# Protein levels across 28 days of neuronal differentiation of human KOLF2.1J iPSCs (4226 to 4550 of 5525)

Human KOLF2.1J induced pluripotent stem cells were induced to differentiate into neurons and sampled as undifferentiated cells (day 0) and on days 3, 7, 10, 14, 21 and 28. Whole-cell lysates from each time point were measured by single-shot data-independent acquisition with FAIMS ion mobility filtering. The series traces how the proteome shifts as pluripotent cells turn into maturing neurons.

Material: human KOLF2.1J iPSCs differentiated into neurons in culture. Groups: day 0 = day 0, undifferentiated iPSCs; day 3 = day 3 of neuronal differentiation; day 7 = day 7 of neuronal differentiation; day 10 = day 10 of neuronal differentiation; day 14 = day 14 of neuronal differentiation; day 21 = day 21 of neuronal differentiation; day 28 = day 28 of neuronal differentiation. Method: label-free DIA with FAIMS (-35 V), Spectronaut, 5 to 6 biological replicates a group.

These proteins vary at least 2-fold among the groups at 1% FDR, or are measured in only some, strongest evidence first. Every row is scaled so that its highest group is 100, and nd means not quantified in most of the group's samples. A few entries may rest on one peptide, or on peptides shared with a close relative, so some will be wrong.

Symbol	Protein name	day 0	day 3	day 7	day 10	day 14	day 21	day 28
NDUFS4	NADH dehydrogenase [ubiquinone] iron-sulfur protein 4, mitochondrial	43	41	87	57	52	58	100
IFFO2	Intermediate filament family orphan 2	nd	100	70	35	30	41	nd
A0A1W2PRB8	Cofactor required for Sp1 transcriptional activation subunit 6	57	100	62	52	51	50	40
NDEL1	Nuclear distribution protein nudE-like 1	24	24	45	100	89	93	87
FOXL2	Forkhead box protein L2	100	18	nd	nd	nd	nd	nd
BCAR1	Breast cancer anti-estrogen resistance protein 1	84	48	44	76	90	100	71
NUDT19	Acyl-coenzyme A diphosphatase NUDT19	15	24	68	75	89	100	98
DGKI	Diacylglycerol kinase	45	43	36	70	76	100	87
PHPT1	14 kDa phosphohistidine phosphatase	41	52	44	96	100	84	57
PARP4	Protein mono-ADP-ribosyltransferase PARP4	66	80	100	89	40	38	nd
AKAP8	A-kinase anchor protein 8	100	70	84	81	70	51	42
NHERF2	Na(+)/H(+) exchange regulatory cofactor NHE-RF2	100	nd	nd	18	31	39	nd
ULK3	Serine/threonine-protein kinase ULK3	42	61	56	80	92	97	100
PAN2	PAN2-PAN3 deadenylation complex catalytic subunit PAN2	49	100	58	38	29	26	56
PSME3	Proteasome activator complex subunit 3	100	65	33	41	40	79	59
FNDC7	Fibronectin type III domain-containing protein 7	nd	nd	27	nd	100	91	99
ABCB8	Mitochondrial potassium channel ATP-binding subunit	26	17	60	12	nd	30	100
TAF10	Transcription initiation factor TFIID subunit 10	100	94	45	40	22	29	nd
YWHAQ	14-3-3 protein theta	40	49	51	85	89	99	100
BAG2	BAG family molecular chaperone regulator 2	100	51	36	36	30	31	45
TTC14	Tetratricopeptide repeat protein 14	66	100	57	48	43	42	40
MED15	Mediator of RNA polymerase II transcription subunit 15	100	78	44	44	35	35	46
CDH6	Cadherin-6	nd	34	100	92	72	75	73
NTRK1	High affinity nerve growth factor receptor	nd	100	57	34	37	nd	nd
KBTBD6	Kelch repeat and BTB domain-containing protein 6	40	71	60	65	80	96	100
SET	Protein SET	100	52	35	35	27	31	40
CXXC5	CXXC finger protein 5	100	82	95	83	43	36	nd
ROR2	Tyrosine-protein kinase transmembrane receptor ROR2	27	95	100	69	71	70	62
CENPP	Centromere protein P	78	100	70	27	45	nd	nd
CDC25A	M-phase inducer phosphatase 1	100	27	nd	nd	nd	nd	nd
STT3A	Dolichyl-diphosphooligosaccharide--protein glycosyltransferase subunit STT3A	75	100	94	56	61	58	44
WDR59	GATOR2 complex protein WDR59	100	73	43	38	45	30	26
C3orf38	Uncharacterized protein C3orf38	97	100	51	42	41	49	36
TADA2B	Transcriptional adapter 2-beta	35	63	71	59	88	100	83
NARS2	Asparaginyl-tRNA synthetase	54	50	87	93	88	93	100
GCAT	2-amino-3-ketobutyrate coenzyme A ligase, mitochondrial	50	100	95	75	52	64	60
MYO9A	Unconventional myosin-IXa	26	30	93	100	85	86	71
HNRNPC	Heterogeneous nuclear ribonucleoproteins C1/C2	71	93	100	57	48	46	44
SLC7A5	Large neutral amino acids transporter small subunit 1	65	34	47	49	70	79	100
CPLX1	Complexin-1	nd	30	71	100	86	80	69
THOC3	THO complex subunit 3	98	100	52	62	54	55	32
ALKBH4	Alpha-ketoglutarate-dependent dioxygenase alkB homolog 4	100	77	46	74	87	90	93
ANKRD46	Ankyrin repeat domain-containing protein 46	41	49	37	100	93	87	90
CERS4	Ceramide synthase 4	100	12	nd	nd	nd	nd	nd
TNS3	Tensin-3	68	36	30	74	66	100	56
NAT14	Probable N-acetyltransferase 14	47	63	100	80	78	70	61
DDT	D-dopachrome decarboxylase	45	46	48	92	100	83	73
MPC2	Mitochondrial pyruvate carrier 2	33	43	34	46	65	67	100
SREK1	Splicing regulatory glutamic acid and lysine rich protein 1	74	100	77	41	34	36	40
FAM91A1	Protein FAM91A1	49	100	70	60	50	50	58
CRISPLD1	Cysteine-rich secretory protein LCCL domain-containing 1	37	54	33	45	61	62	100
SKA3	Spindle and kinetochore-associated protein 3	37	39	95	100	91	87	76
DAZAP1	DAZ-associated protein 1	100	56	52	63	59	50	49
CPAP	Centrosomal P4.1-associated protein	100	55	29	nd	nd	nd	nd
KLHL25	Kelch-like protein 25	39	100	55	42	36	35	31
ZC3H18	Zinc finger CCCH domain-containing protein 18	83	100	74	54	49	41	38
INPP5K	Inositol polyphosphate 5-phosphatase K	38	41	100	88	86	66	nd
ZNF501	Zinc finger protein 501	47	40	100	84	67	57	46
ZKSCAN8	Zinc finger protein with KRAB and SCAN domains 8	62	100	96	30	28	nd	nd
PXN	Paxillin	100	51	40	69	76	69	80
ALKBH6	Probable RNA/DNA demethylase ALKBH6	94	100	49	65	42	61	41
INPP5J	Phosphatidylinositol 4,5-bisphosphate 5-phosphatase A	84	33	100	44	40	26	29
WBP2	WW domain binding protein 2	21	18	97	100	91	68	56
MRPS27	Small ribosomal subunit protein mS27	100	65	63	64	60	61	50
ESD	S-formylglutathione hydrolase	32	45	60	47	46	57	100
FBXL6	F-box/LRR-repeat protein 6	100	76	39	nd	33	nd	nd
RGS7	Regulator of G-protein signaling 7	nd	nd	nd	30	63	100	93
PIH1D1	PIH1 domain-containing protein 1	100	57	41	52	54	45	31
DGAT1	Diacylglycerol O-acyltransferase 1	36	49	100	66	57	76	90
ENOPH1	Enolase-phosphatase E1	93	74	44	68	100	87	95
WDR5	WD repeat-containing protein 5	85	100	82	66	53	51	43
EXOG	Nuclease EXOG, mitochondrial	30	43	52	51	49	76	100
KANSL2	KAT8 regulatory NSL complex subunit 2	99	100	84	58	52	48	42
TRIM9	E3 ubiquitin-protein ligase TRIM9	92	29	100	57	27	49	53
ZFP62	Zinc finger protein 62 homolog	47	68	100	69	60	56	39
SVIP	Small VCP/p97-interacting protein	nd	27	61	80	79	95	100
SNRPA	U1 small nuclear ribonucleoprotein A	100	89	66	57	52	43	59
BICRA	BRD4-interacting chromatin-remodeling complex-associated protein	75	100	70	49	42	50	49
NRIP1	Nuclear receptor-interacting protein 1	16	49	100	44	nd	nd	nd
ZNF22	Zinc finger protein 22	41	46	100	91	67	56	44
UBE2E3	Ubiquitin-conjugating enzyme E2 E3	70	100	56	60	50	53	49
MRFAP1L1/MRFAP1	MORF4 family-associated protein 1-like 1	100	21	nd	nd	nd	nd	nd
BAG4	BAG family molecular chaperone regulator 4	100	54	31	45	39	32	nd
AAGAB	Alpha- and gamma-adaptin-binding protein p34	100	75	42	50	56	57	53
C8orf88	Uncharacterized protein C8orf88	100	62	37	43	19	nd	nd
BORCS6	BLOC-1-related complex subunit 6	32	50	82	100	96	95	76
LGALS8	Galectin-8	43	77	100	84	89	89	86
SCD5	Stearoyl-CoA desaturase 5	nd	nd	44	57	77	100	26
LSM3	U6 snRNA-associated Sm-like protein LSm3	86	87	57	81	100	55	38
HINT2	Adenosine 5'-monophosphoramidase HINT2	31	45	48	100	89	81	77
FAXC	Failed axon connections homolog	nd	nd	40	45	75	98	100
HSD17B11	Estradiol 17-beta-dehydrogenase 11	30	61	100	69	86	86	54
UBR2	E3 ubiquitin-protein ligase UBR2	100	57	32	30	32	33	46
ZNF691	Zinc finger protein 691	100	66	47	47	23	31	nd
PDCD10	Programmed cell death protein 10	100	58	50	51	44	40	36
RPS6KA4	Ribosomal protein S6 kinase alpha-4	100	71	38	34	54	66	73
WDR4	tRNA (guanine-N(7)-)-methyltransferase non-catalytic subunit WDR4	100	56	nd	nd	29	nd	nd
RPS26	Small ribosomal subunit protein eS26	100	57	62	41	34	37	34
FAM210A	Protein FAM210A	30	nd	42	nd	100	nd	nd
TMSB4X	Thymosin beta-4	31	38	61	98	100	89	71
HDAC3	Histone deacetylase 3	82	100	46	44	47	49	28
NDE1	Nuclear distribution protein nudE homolog 1	52	30	33	71	72	75	100
NDUFAF4	NADH dehydrogenase [ubiquinone] 1 alpha subcomplex assembly factor 4	37	45	77	87	100	92	64
SLC4A1AP	Kanadaptin	99	100	65	45	42	40	50
EPHA1	Ephrin type-A receptor 1	92	11	100	55	61	26	96
CHMP5	Charged multivesicular body protein 5	31	67	60	82	71	88	100
JAM2	Junctional adhesion molecule B	nd	31	nd	56	85	100	98
PCSK1	Neuroendocrine convertase 1	nd	nd	nd	26	32	78	100
MYL6	Myosin light polypeptide 6	100	55	39	61	51	54	26
TRIM56	E3 ubiquitin-protein ligase TRIM56	100	23	nd	nd	nd	nd	nd
TMEM175	Endosomal/lysosomal proton channel TMEM175	nd	55	100	79	57	41	nd
PTTG1/PTTG2	Securin	100	29	nd	nd	nd	nd	nd
MBD1	Methyl-CpG-binding domain protein 1	47	99	100	76	89	79	57
ANO6	Anoctamin-6	65	100	62	44	40	32	33
KAT6B	Histone acetyltransferase KAT6B	39	62	100	66	53	44	38
L3HYPDH	Trans-3-hydroxy-L-proline dehydratase	100	47	nd	nd	nd	nd	nd
TAB1	TGF-beta-activated kinase 1 and MAP3K7-binding protein 1	100	77	48	65	80	72	72
ELF2	ETS-related transcription factor Elf-2	88	100	55	31	23	nd	nd
KMT2B	Histone-lysine N-methyltransferase 2B	88	100	88	65	62	51	33
AK2	Adenylate kinase 2, mitochondrial	92	100	48	43	41	37	32
SMTN	Smoothelin	100	31	nd	nd	nd	nd	nd
OBSCN	Obscurin	22	48	100	94	68	52	57
PCMTD2	Protein-L-isoaspartate O-methyltransferase domain-containing protein 2	84	100	62	40	43	50	40
KANK2	KN motif and ankyrin repeat domain-containing protein 2	100	37	nd	nd	nd	nd	nd
C7orf25	UPF0415 protein C7orf25	42	63	68	85	100	93	82
ADSL	Adenylosuccinate lyase	100	48	27	28	30	35	56
UTP25	U3 small nucleolar RNA-associated protein 25 homolog	100	46	46	35	29	32	nd
VPS16	Vacuolar protein sorting-associated protein 16 homolog	43	70	84	68	79	97	100
AP4M1	AP-4 complex subunit mu-1	65	94	100	72	64	53	46
PRRC2A	Protein PRRC2A	100	73	52	53	50	41	44
GBA3	Cytosolic beta-glucosidase	nd	nd	29	35	62	100	69
ZSWIM6	Zinc finger SWIM domain-containing protein 6	24	100	76	86	64	47	nd
NDUFAF6	NADH dehydrogenase (ubiquinone) complex I, assembly factor 6	43	37	67	88	65	83	100
RIT1	GTP-binding protein Rit1	21	86	39	46	49	40	100
TRAPPC2L	Trafficking protein particle complex subunit 2-like protein	100	82	60	36	28	35	nd
RPL6	Large ribosomal subunit protein eL6	100	86	42	38	33	39	35
YIPF4	Protein YIPF4	100	90	68	64	60	60	50
NUDT6	Nucleoside diphosphate-linked moiety X motif 6	nd	100	62	53	44	29	nd
CDK16	Cyclin-dependent kinase 16	58	65	47	45	31	55	100
ZFHX2	Zinc finger homeobox protein 2	94	16	47	36	100	nd	nd
HPS3	BLOC-2 complex member HPS3	100	71	43	34	42	22	nd
EIF3G	Eukaryotic translation initiation factor 3 subunit G	100	70	49	54	49	43	29
BACE1	Beta-secretase 1	nd	nd	nd	29	62	87	100
TYW1B/TYW1	S-adenosyl-L-methionine-dependent tRNA 4-demethylwyosine synthase TYW1B	100	79	42	36	36	36	nd
USP3	Ubiquitin carboxyl-terminal hydrolase 3	44	100	67	61	42	40	46
RPS14	Small ribosomal subunit protein uS11	100	67	58	49	47	43	48
H2AC4/H2AC11/H2AC7/…	Histone H2A type 1-B/E	29	47	68	100	33	35	52
CASP6	Caspase-6	100	69	78	82	44	31	27
TBCB	Tubulin-folding cofactor B	37	42	68	90	100	80	91
CCNB2	G2/mitotic-specific cyclin-B2	100	31	nd	nd	32	nd	nd
MARK2	Serine/threonine-protein kinase MARK2	77	48	73	83	73	91	100
PCID2	PCI domain-containing protein 2	91	100	84	66	68	75	22
ZNF385A	Zinc finger protein 385A	37	64	100	87	79	82	58
ARMC10	Armadillo repeat-containing protein 10	69	47	45	66	65	86	100
BMPER	BMP-binding endothelial regulator protein	53	98	100	38	38	65	57
ZNF280D	Zinc finger protein 280D	46	78	100	49	nd	nd	nd
RABIF	Guanine nucleotide exchange factor MSS4	nd	nd	41	58	100	60	59
PRKRIP1	PRKR-interacting protein 1	100	85	52	71	59	46	49
ACOX3	Peroxisomal acyl-coenzyme A oxidase 3	44	85	86	86	82	95	100
AKAP10	A-kinase anchor protein 10, mitochondrial	47	39	71	78	91	100	79
DOP1A	Protein DOP1A	33	28	61	55	97	100	77
RNF26	E3 ubiquitin-protein ligase RNF26	100	45	nd	nd	nd	nd	nd
ANXA1	Annexin A1	100	25	nd	nd	nd	nd	nd
PCDHGC4	Protocadherin gamma-C4	nd	nd	nd	45	75	100	94
DTNA	Dystrobrevin alpha	59	43	47	49	68	78	100
TBPL1	TATA box-binding protein-like 1	42	100	59	47	43	45	46
ARPC5L	Actin-related protein 2/3 complex subunit 5-like protein	57	50	45	77	100	99	82
GNG4	Guanine nucleotide-binding protein G(I)/G(S)/G(O) subunit gamma-4	28	43	100	86	69	66	59
USP36	Ubiquitin carboxyl-terminal hydrolase 36	100	32	nd	nd	nd	nd	nd
RRP9	U3 small nucleolar RNA-interacting protein 2	100	66	99	64	24	40	55
ZNF69	Zinc finger protein 69	100	20	26	31	19	nd	nd
MT-ND3	NADH-ubiquinone oxidoreductase chain 3	55	48	83	73	100	99	86
DCPS	m7GpppX diphosphatase	100	70	45	54	59	51	43
LARP1B	La-related protein 1B	100	47	30	nd	nd	26	nd
MAZ	Myc-associated zinc finger protein	100	62	42	23	nd	nd	nd
COPE	Coatomer subunit epsilon	100	84	43	55	52	50	45
AACS	Acetoacetyl-CoA synthetase	100	79	73	57	33	67	53
MSI2	RNA-binding protein Musashi homolog 2	48	100	96	80	64	58	48
ACTC1/ACTA1	Actin, alpha cardiac muscle 1	48	36	73	81	71	77	100
GLT8D1	Glycosyltransferase 8 domain-containing protein 1	35	73	100	69	53	51	46
UBE3D	E3 ubiquitin-protein ligase E3D	100	65	45	46	49	41	41
SYF2	Pre-mRNA-splicing factor SYF2	94	100	68	48	51	36	nd
YAP1	Transcriptional coactivator YAP1	100	23	nd	12	nd	nd	nd
RPL37A	Large ribosomal subunit protein eL43	88	85	79	100	84	69	42
TRAPPC10	Trafficking protein particle complex subunit 10	44	56	75	100	83	97	79
KDM2A	Lysine-specific demethylase 2A	100	75	41	27	19	22	51
UTY	Histone demethylase UTY	100	68	73	57	38	31	nd
EPN2	Epsin-2	46	44	54	87	94	100	88
ABHD5	1-acylglycerol-3-phosphate O-acyltransferase ABHD5	76	62	42	44	65	88	100
WIPF1	WAS/WASL-interacting protein family member 1	26	100	60	58	41	33	42
ANP32B	Acidic leucine-rich nuclear phosphoprotein 32 family member B	54	100	60	70	52	34	39
SF3B5	Splicing factor 3B subunit 5	100	98	41	43	30	nd	nd
NOP16	Nucleolar protein 16	100	48	51	35	36	31	40
ZNF146	Zinc finger protein OZF	57	34	100	44	45	32	nd
MTX3	Metaxin-3	44	82	100	70	81	58	42
CLP1	Polyribonucleotide 5'-hydroxyl-kinase Clp1	100	84	53	51	40	49	34
CAND2	Cullin-associated NEDD8-dissociated protein 2	70	65	27	30	56	93	100
TMEM94	Transmembrane protein 94	78	45	74	75	75	78	100
GPRASP3	G protein-coupled receptor associated sorting protein 3	100	27	23	nd	28	nd	nd
COPS8	COP9 signalosome complex subunit 8	63	59	43	91	100	87	75
PBDC1	Protein PBDC1	100	56	30	72	73	73	62
ARL6	ADP-ribosylation factor-like protein 6	44	78	31	80	95	94	100
KCTD18	BTB/POZ domain-containing protein KCTD18	61	100	47	39	31	37	nd
MRM1	rRNA methyltransferase 1, mitochondrial	100	38	40	41	44	39	45
NOP10	H/ACA ribonucleoprotein complex subunit 3	100	88	70	61	73	55	41
CHPF2	Chondroitin sulfate glucuronyltransferase	36	48	56	24	32	28	100
IFI16	Gamma-interferon-inducible protein 16	48	100	nd	nd	nd	nd	nd
RBM17	Splicing factor 45	92	100	79	62	51	44	42
FN1	Fibronectin	95	100	40	36	32	31	47
PDE10A	cAMP and cAMP-inhibited cGMP 3',5'-cyclic phosphodiesterase 10A	100	87	33	51	26	33	38
ATXN10	Ataxin-10	91	87	41	72	86	100	92
ATG14	Beclin 1-associated autophagy-related key regulator	100	48	42	21	51	56	nd
RAB11FIP1	Rab11 family-interacting protein 1	100	45	nd	nd	nd	nd	nd
RBM20	RNA-binding protein 20	68	35	59	80	72	74	100
CERS2	Ceramide synthase 2	100	64	72	37	32	34	nd
NYAP2	Neuronal tyrosine-phosphorylated phosphoinositide-3-kinase adapter 2	nd	nd	nd	nd	27	48	100
ATXN7L3	Ataxin-7-like protein 3	99	100	72	55	43	45	46
BTBD2	BTB/POZ domain-containing protein 2	100	61	39	52	47	49	58
UBXN7	UBX domain-containing protein 7	100	90	53	74	64	56	42
RTL8C	Retrotransposon Gag-like protein 8C	24	87	60	100	96	78	33
NSMCE4A	Non-structural maintenance of chromosomes element 4 homolog A	66	97	100	36	36	54	43
COPZ1	Coatomer subunit zeta-1	100	61	31	51	57	41	39
PRPF40A	Pre-mRNA-processing factor 40 homolog A	82	100	56	40	33	31	63
SOAT1	Sterol O-acyltransferase 1	nd	100	22	nd	nd	nd	nd
DEGS1	Sphingolipid delta(4)-desaturase DES1	72	100	67	42	32	28	39
PTDSS2	Phosphatidylserine synthase 2	50	91	100	59	99	75	37
EBF1	Transcription factor COE1	nd	50	89	100	90	59	nd
DMD	Dystrophin	21	23	nd	100	91	42	62
TUBGCP6	Gamma-tubulin complex component 6	44	46	46	80	90	81	100
NUDT8	Mitochondrial coenzyme A diphosphatase NUDT8	nd	23	nd	92	100	84	51
FASTKD2	FAST kinase domain-containing protein 2, mitochondrial	100	79	50	51	29	29	78
CTSH	Pro-cathepsin H	100	53	31	nd	nd	nd	nd
TRPM7	Transient receptor potential cation channel subfamily M member 7	99	100	74	55	39	41	nd
SERPING1	Plasma protease C1 inhibitor	100	19	nd	nd	nd	nd	nd
UPF3B	Regulator of nonsense transcripts 3B	100	62	50	58	60	52	54
ADSS1	Adenylosuccinate synthetase isozyme 1	24	29	75	44	56	76	100
GGA3	ADP-ribosylation factor-binding protein GGA3	100	58	45	71	66	89	100
U2SURP	U2 snRNP-associated SURP motif-containing protein	81	100	92	61	51	50	48
PRPF38A	Pre-mRNA-splicing factor 38A	84	100	98	56	50	40	44
MMP24	Matrix metalloproteinase-24	nd	nd	nd	44	61	89	100
ANKRD35	Ankyrin repeat domain-containing protein 35	26	nd	100	62	nd	nd	33
UCK1	Uridine-cytidine kinase 1	100	90	34	38	23	nd	nd
GPC3	Glypican-3	100	24	35	nd	nd	30	30
CCDC28B	Coiled-coil domain-containing protein 28B	74	38	66	65	68	100	83
PRMT8	Protein arginine N-methyltransferase 8	nd	43	100	91	95	60	47
SCO2	Protein SCO2 homolog, mitochondrial	34	65	90	78	76	100	87
HECTD3	E3 ubiquitin-protein ligase HECTD3	49	77	82	85	89	100	98
FBXO11	F-box only protein 11	31	47	73	93	100	100	84
GTPBP10	GTP-binding protein 10	100	65	45	45	42	51	35
ASPM	Abnormal spindle-like microcephaly-associated protein	100	55	34	12	26	55	nd
ZNF672	Zinc finger protein 672	31	30	81	100	100	70	51
PALM2AKAP2	PALM2-AKAP2 fusion protein	67	100	65	56	53	37	21
INPP5E	Phosphatidylinositol polyphosphate 5-phosphatase type IV	nd	50	43	52	90	84	100
EPC2	Enhancer of polycomb homolog 2	30	64	100	49	31	nd	32
ZUP1	Zinc finger-containing ubiquitin peptidase 1	100	70	35	58	64	49	43
TRO	Trophinin	85	41	39	47	37	62	100
ITGA2	Integrin alpha-2	100	29	nd	nd	nd	nd	nd
MIEF1	Mitochondrial dynamics protein MIEF1	22	35	29	52	65	100	43
SUDS3	Sin3 histone deacetylase corepressor complex component SDS3	90	100	56	43	37	36	67
ANXA7	Annexin A7	100	70	44	62	59	58	67
QRICH1	Transcriptional regulator QRICH1	100	83	39	41	42	28	22
KATNA1	Katanin p60 ATPase-containing subunit A1	52	51	44	93	100	99	98
LMNB1	Lamin-B1	53	77	100	72	65	52	49
NPC1	NPC intracellular cholesterol transporter 1	100	86	69	44	49	52	76
BTAF1	TATA-binding protein-associated factor 172	86	100	73	64	51	41	35
PTRH1	Peptidyl-tRNA hydrolase	46	36	57	79	73	100	82
PPP2CB	Serine/threonine-protein phosphatase 2A catalytic subunit beta isoform	44	54	67	93	100	94	92
POLB	DNA polymerase beta	50	62	94	100	92	83	77
TAF15	TATA-binding protein-associated factor 2N	35	41	67	85	100	64	67
MAVS	Mitochondrial antiviral-signaling protein	77	100	88	87	80	66	41
LPIN1	Phosphatidate phosphatase LPIN1	nd	40	42	47	60	69	100
TRIM37	E3 ubiquitin-protein ligase TRIM37	100	50	29	44	46	44	44
GSTP1	Glutathione S-transferase P	47	55	83	100	96	78	79
RPS29	Small ribosomal subunit protein uS14	100	12	nd	nd	nd	nd	nd
ACAT2	Acetyl-CoA acetyltransferase, cytosolic	66	43	59	94	93	99	100
KANK1	KN motif and ankyrin repeat domain-containing protein 1	100	67	29	19	nd	nd	nd
PPP4C	Serine/threonine-protein phosphatase 4 catalytic subunit	79	100	67	57	50	47	55
ARNT2	Aryl hydrocarbon receptor nuclear translocator 2	nd	44	33	61	73	56	100
ZSCAN12	Zinc finger and SCAN domain-containing protein 12	22	25	34	14	20	100	nd
TAB2	TGF-beta-activated kinase 1 and MAP3K7-binding protein 2	100	92	54	60	56	43	53
EIF1AD	Probable RNA-binding protein EIF1AD	100	57	29	37	50	50	40
ACOT2	Acyl-coenzyme A thioesterase 2, mitochondrial	51	61	35	65	76	100	95
TTC21B	Tetratricopeptide repeat protein 21B	93	100	48	52	52	51	49
NT5DC2	5'-nucleotidase domain-containing protein 2	45	100	63	72	61	52	33
DCAF11	DDB1- and CUL4-associated factor 11	100	89	45	51	54	52	63
FIS1	Mitochondrial fission 1 protein	45	46	84	89	85	100	80
KLF7	Krueppel-like factor 7	100	31	46	nd	nd	nd	nd
ICA1L	Islet cell autoantigen 1-like protein	nd	nd	nd	42	67	100	81
RTN2	Reticulon-2	28	77	100	46	39	49	25
TCEAL5/TCEAL6/TCEAL3	Transcription elongation factor A protein-like 5	27	nd	nd	27	88	100	81
PCLAF	PCNA-associated factor	100	57	nd	nd	nd	nd	nd
KBTBD7	Kelch repeat and BTB domain-containing protein 7	100	99	56	71	71	78	36
SRM	Spermidine synthase	98	100	48	58	63	51	58
MAP4K3	Mitogen-activated protein kinase kinase kinase kinase 3	100	57	32	51	50	44	67
TTF2	Transcription termination factor 2	100	45	41	47	48	44	65
PEX16	Peroxisomal membrane protein PEX16	25	41	100	28	43	58	61
HOMER1	Homer protein homolog 1	70	59	48	81	99	100	95
CHRNA3	Neuronal acetylcholine receptor subunit alpha-3	nd	47	93	100	96	67	60
AGK	Acylglycerol kinase, mitochondrial	48	67	88	63	79	85	100
COMMD4	COMM domain-containing protein 4	41	100	47	58	59	58	50
LSM14B	Protein LSM14 homolog B	100	53	38	53	58	72	80
ITPK1	Inositol-tetrakisphosphate 1-kinase	100	31	26	50	35	28	38
LRRC8B	Volume-regulated anion channel subunit LRRC8B	nd	75	45	67	55	86	100
COMMD2	COMM domain-containing protein 2	26	100	38	53	48	nd	nd
SEMA6B	Semaphorin-6B	32	100	40	67	44	38	37
RFX7	DNA-binding protein RFX7	89	100	60	nd	nd	36	nd
FZD1	Frizzled-1	nd	51	100	65	48	47	nd
RBM3	RNA-binding protein 3	97	100	97	86	61	40	35
SPATA20	Spermatogenesis-associated protein 20	nd	32	nd	nd	40	100	80
NDUFAF2	NADH dehydrogenase [ubiquinone] 1 alpha subcomplex assembly factor 2	90	45	40	57	62	78	100
TICAM2	TIR domain-containing adapter molecule 2	100	84	47	52	46	40	44
NAA40	N-alpha-acetyltransferase 40	100	67	36	42	24	34	nd
MIER1	Mesoderm induction early response protein 1	100	68	77	42	35	34	nd
MPP1	55 kDa erythrocyte membrane protein	86	51	26	67	63	67	100
ARMC1	Armadillo repeat-containing protein 1	49	33	53	78	100	100	90
CHMP4A	Charged multivesicular body protein 4a	100	67	42	35	28	33	26
DNAJB9	DnaJ homolog subfamily B member 9	nd	100	76	31	nd	nd	nd
SELENOH	Selenoprotein H	100	76	67	61	53	45	31
MPHOSPH8	M-phase phosphoprotein 8	70	100	63	33	31	30	67
QRSL1	Glutamyl-tRNA(Gln) amidotransferase subunit A, mitochondrial	100	69	51	63	60	59	50
NUDT4	Diphosphoinositol polyphosphate phosphohydrolase 2	100	56	36	47	54	53	44
GGACT	Gamma-glutamylaminecyclotransferase	nd	100	99	30	nd	nd	nd
NAT2	Arylamine N-acetyltransferase 2	91	27	34	36	46	39	100
TRIM65	E3 ubiquitin-protein ligase TRIM65	33	23	16	52	42	93	100
EFR3B	Protein EFR3 homolog B	49	59	100	96	72	100	97